# Alteromonas macleodii MIT1002 proteome across acetate-only and glucose-plus-acetate batch growth

Alteromonas macleodii MIT1002 is a fast-growing copiotrophic marine bacterium. It was grown in batch culture on acetate alone, or on glucose plus acetate at the same total carbon, and whole-cell proteomes were measured. The mixed-substrate cultures were sampled at two successive times during growth. Levels were estimated by label-free spectral counting.

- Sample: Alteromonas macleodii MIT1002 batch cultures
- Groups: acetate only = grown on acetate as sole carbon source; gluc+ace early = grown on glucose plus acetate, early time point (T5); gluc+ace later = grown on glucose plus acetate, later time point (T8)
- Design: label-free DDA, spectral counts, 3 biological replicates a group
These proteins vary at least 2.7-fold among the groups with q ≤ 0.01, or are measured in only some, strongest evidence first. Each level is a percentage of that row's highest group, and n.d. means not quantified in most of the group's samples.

- TonB-dependent receptor (VTP56326.1) | acetate only = 7, gluc+ace early = 87, gluc+ace later = 100
- glyceraldehyde-3-phosphate dehydrogenase (NAD+) (VTP53395.1) | acetate only = 6, gluc+ace early = 75, gluc+ace later = 100
- aldehyde dehydrogenase (VTP55157.1) | acetate only = 100, gluc+ace early = 14, gluc+ace later = 15
- hypothetical protein MIT1002_02021 (VTP52650.1) | acetate only = 68, gluc+ace early = 100, gluc+ace later = 8
- TonB-dependent receptor (VTP53485.1) | acetate only = 100, gluc+ace early = 32, gluc+ace later = 9
- Tetratricopeptide repeat-containing protein (VTP55941.1) | acetate only = 7, gluc+ace early = 100, gluc+ace later = 12
- phosphoenolpyruvate carboxykinase (ATP) (VTP56450.1) | acetate only = 100, gluc+ace early = 41, gluc+ace later = 19
- Carboxypeptidase C (cathepsin A) (VTP53626.1) | acetate only = 53, gluc+ace early = 100, gluc+ace later = 10
- leucine dehydrogenase (VTP51122.1) | acetate only = 10, gluc+ace early = 100, gluc+ace later = 41
- diguanylate cyclase (GGDEF) domain-containing protein (VTP54628.1) | acetate only = 94, gluc+ace early = 100, gluc+ace later = 11
- TonB-dependent receptor (VTP56180.1) | acetate only = 9, gluc+ace early = 100, gluc+ace later = 12
- methyl-accepting chemotaxis protein (VTP53179.1) | acetate only = 72, gluc+ace early = 100, gluc+ace later = 15
- 4-beta-glucosidase (VTP56186.1) | acetate only = 10, gluc+ace early = 100, gluc+ace later = 32
- TonB-dependent Receptor Plug Domain (VTP51125.1) | acetate only = 38, gluc+ace early = 100, gluc+ace later = 10
- imidazole glycerol phosphate synthase subunit hisF (VTP53843.1) | acetate only = 11, gluc+ace early = 41, gluc+ace later = 100
- outer membrane transport energization protein ExbB (VTP55948.1) | acetate only = 23, gluc+ace early = 100, gluc+ace later = 13
- Protein of unknown function (DUF3450) (VTP55950.1) | acetate only = 26, gluc+ace early = 100, gluc+ace later = 13
- electron-transferring-flavoprotein dehydrogenase (VTP53169.1) | acetate only = 100, gluc+ace early = 17, gluc+ace later = 61
- beta subunit (VTP52252.1) | acetate only = 87, gluc+ace early = 17, gluc+ace later = 100
- von Willebrand factor type A domain-containing protein (VTP55807.1) | acetate only = 100, gluc+ace early = 93, gluc+ace later = 14
- 6-diaminopimelate ligase (VTP54596.1) | acetate only = 14, gluc+ace early = 38, gluc+ace later = 100
- iron complex outermembrane recepter protein (VTP54320.1) | acetate only = 92, gluc+ace early = 100, gluc+ace later = 20
- Cellulose synthase operon protein C C-terminus (BCSC_C) (VTP55377.1) | acetate only = 100, gluc+ace early = 69, gluc+ace later = 16
- ribosome recycling factor (VTP50982.1) | acetate only = 19, gluc+ace early = 100, gluc+ace later = 75
- 2-keto-3-deoxy-phosphogluconate aldolase (VTP53399.1) | acetate only = 21, gluc+ace early = 82, gluc+ace later = 100
- hemoglobin/transferrin/lactoferrin receptor protein (VTP56132.1) | acetate only = 35, gluc+ace early = 100, gluc+ace later = 21
- outer membrane receptor for ferrienterochelin and colicins (VTP50895.1) | acetate only = 32, gluc+ace early = 100, gluc+ace later = 21
- catecholate siderophore receptor (VTP55958.1) | acetate only = 30, gluc+ace early = 100, gluc+ace later = 18
- hypothetical protein MIT1002_03517 (VTP55540.1) | acetate only = 38, gluc+ace early = 100, gluc+ace later = 19
- Serine protease (VTP55191.1) | acetate only = 100, gluc+ace early = 26, gluc+ace later = 33
- 2-oxoisovalerate dehydrogenase E2 component (dihydrolipoyl transacylase) (VTP52638.1) | acetate only = 27, gluc+ace early = 100, gluc+ace later = 20
- diguanylate cyclase (GGDEF) domain-containing protein (VTP50963.1) | acetate only = 21, gluc+ace early = 69, gluc+ace later = 100
- histidyl-tRNA synthetase (VTP54114.1) | acetate only = 21, gluc+ace early = 35, gluc+ace later = 100
- iron complex outermembrane recepter protein (VTP52186.1) | acetate only = 53, gluc+ace early = 100, gluc+ace later = 18
- 4-hydroxyphenylpyruvate dioxygenase (VTP51736.1) | acetate only = 21, gluc+ace early = 100, gluc+ace later = 34
- 6-bisphosphatase (VTP50160.1) | acetate only = 100, gluc+ace early = 27, gluc+ace later = 35
- Outer membrane receptor proteins (VTP51141.1) | acetate only = 40, gluc+ace early = 100, gluc+ace later = 18
- pyruvate kinase (VTP53411.1) | acetate only = 28, gluc+ace early = 81, gluc+ace later = 100
- Protein of unknown function (DUF3360) (VTP52928.1) | acetate only = 100, gluc+ace early = n.d., gluc+ace later = 21
- DNA-binding protein HU-beta (VTP54068.1) | acetate only = 19, gluc+ace early = 100, gluc+ace later = 87
- L-alanine dehydrogenase (VTP52962.1) | acetate only = 26, gluc+ace early = 100, gluc+ace later = 35
- outer-membrane receptor for ferric coprogen and ferric-rhodotorulic acid (VTP50076.1) | acetate only = 58, gluc+ace early = 100, gluc+ace later = 25
- Ca-activated chloride channel family protein (VTP54426.1) | acetate only = 24, gluc+ace early = 100, gluc+ace later = 35
- Outer membrane receptor proteins (VTP50339.1) | acetate only = 57, gluc+ace early = 100, gluc+ace later = 26
- ferric enterobactin receptor (VTP55952.1) | acetate only = 38, gluc+ace early = 100, gluc+ace later = 25
- aminomethyltransferase (VTP54486.1) | acetate only = 24, gluc+ace early = 100, gluc+ace later = 90
- methyl-accepting chemotaxis protein (VTP55580.1) | acetate only = 55, gluc+ace early = 100, gluc+ace later = 25
- 3-methylcrotonoyl-CoA carboxylase (VTP51960.1) | acetate only = 41, gluc+ace early = 100, gluc+ace later = 29
- VTP55849.1 | acetate only = 23, gluc+ace early = 50, gluc+ace later = 100
- class II (VTP54855.1) | acetate only = 25, gluc+ace early = 100, gluc+ace later = 54
- Hypothetical protein MIT1002_03914 (VTP56334.1) | acetate only = 21, gluc+ace early = 100, gluc+ace later = 75
- TonB-dependent receptor (VTP50187.1) | acetate only = 76, gluc+ace early = 100, gluc+ace later = 24
- LSU ribosomal protein L12P (VTP55976.1) | acetate only = 55, gluc+ace early = 100, gluc+ace later = 25
- hypothetical protein MIT1002_02083 (VTP52774.1) | acetate only = 100, gluc+ace early = 71, gluc+ace later = 25
- 6-phosphogluconolactonase (VTP53405.1) | acetate only = 27, gluc+ace early = 100, gluc+ace later = 95
- vitamin B12 transporter (VTP50695.1) | acetate only = 47, gluc+ace early = 100, gluc+ace later = 27
- VTP51201.1 | acetate only = 27, gluc+ace early = 100, gluc+ace later = 60
- NADH dehydrogenase (VTP56276.1) | acetate only = 100, gluc+ace early = 43, gluc+ace later = 30
- carbon starvation protein (VTP55925.1) | acetate only = 100, gluc+ace early = 64, gluc+ace later = 25
- type IV pilus assembly protein PilA (VTP54555.1) | acetate only = 64, gluc+ace early = 100, gluc+ace later = 26
- phosphoribosylformylglycinamidine cyclo-ligase (VTP53034.1) | acetate only = 29, gluc+ace early = 47, gluc+ace later = 100
- iron complex outermembrane recepter protein (VTP55020.1) | acetate only = 62, gluc+ace early = 100, gluc+ace later = 29
- 2-oxoisovalerate dehydrogenase E1 component alpha subunit (VTP52634.1) | acetate only = 32, gluc+ace early = 100, gluc+ace later = 37
- methyl-accepting chemotaxis sensory transducer with Cache sensor (VTP50613.1) | acetate only = 88, gluc+ace early = 100, gluc+ace later = 31
- cation/acetate symporter (VTP55519.1) | acetate only = 73, gluc+ace early = 100, gluc+ace later = 32
- electron transfer flavoprotein beta subunit (VTP53167.1) | acetate only = 31, gluc+ace early = 43, gluc+ace later = 100
- DUF885 familyt (VTP51244.1) | acetate only = 63, gluc+ace early = 100, gluc+ace later = 29
- Imidazolonepropionase (VTP55772.1) | acetate only = 53, gluc+ace early = 100, gluc+ace later = 29
- Protein of unknown function (DUF1302) (VTP52668.1) | acetate only = 62, gluc+ace early = 100, gluc+ace later = 27
- hemoglobin/transferrin/lactoferrin receptor protein (VTP56340.1) | acetate only = 37, gluc+ace early = 100, gluc+ace later = 27
- phosphotransacetylase (VTP51596.1) | acetate only = 27, gluc+ace early = 36, gluc+ace later = 100
- membrane dipeptidase (VTP54610.1) | acetate only = 56, gluc+ace early = 30, gluc+ace later = 100
- methylglutaconyl-CoA hydratase (VTP51962.1) | acetate only = 34, gluc+ace early = 100, gluc+ace later = 32
- hypothetical protein MIT1002_04037 (VTP56580.1) | acetate only = 100, gluc+ace early = 43, gluc+ace later = 37
- 6-phosphogluconate dehydratase (VTP53403.1) | acetate only = 37, gluc+ace early = 69, gluc+ace later = 100
- succinate dehydrogenase subunit D (VTP52500.1) | acetate only = 100, gluc+ace early = 49, gluc+ace later = 32
- acyl-homoserine-lactone acylase (VTP52546.1) | acetate only = 100, gluc+ace early = 49, gluc+ace later = 37
- glyceraldehyde 3-phosphate dehydrogenase (VTP53381.1) | acetate only = 100, gluc+ace early = 59, gluc+ace later = 35
- iron complex outermembrane recepter protein (VTP55768.1) | acetate only = 60, gluc+ace early = 100, gluc+ace later = 33
- formyltetrahydrofolate-dependent phosphoribosylglycinamide formyltransferase (VTP53035.1) | acetate only = 33, gluc+ace early = 45, gluc+ace later = 100
- Signal transduction histidine kinase (VTP54909.1) | acetate only = 100, gluc+ace early = 76, gluc+ace later = 35
- PEP-CTERM system associated/exopolysaccharide biosynthesis polyprenyl glycosylphosphotransferase (VTP54281.1) | acetate only = 100, gluc+ace early = 64, gluc+ace later = 37
- phosphatidylserine decarboxylase (VTP50479.1) | acetate only = 100, gluc+ace early = 42, gluc+ace later = 37
- Long-chain acyl-CoA synthetase (AMP-forming) (VTP53319.1) | acetate only = 80, gluc+ace early = 100, gluc+ace later = 37
- nickel superoxide dismutase (VTP50600.1) | acetate only = 36, gluc+ace early = 100, gluc+ace later = 46

Glyceraldehyde-3-phosphate dehydrogenase and 2-keto-3-deoxy-phosphogluconate aldolase of the Entner-Doudoroff pathway are low on acetate and rise with glucose, most strongly at the later time. Phosphoenolpyruvate carboxykinase, which feeds gluconeogenesis, and an aldehyde dehydrogenase are highest on acetate alone. Several TonB-dependent and siderophore receptors and ExbB peak at the earlier mixed-substrate time; the sampling time of the acetate-only cultures is not specified, so growth phase may contribute.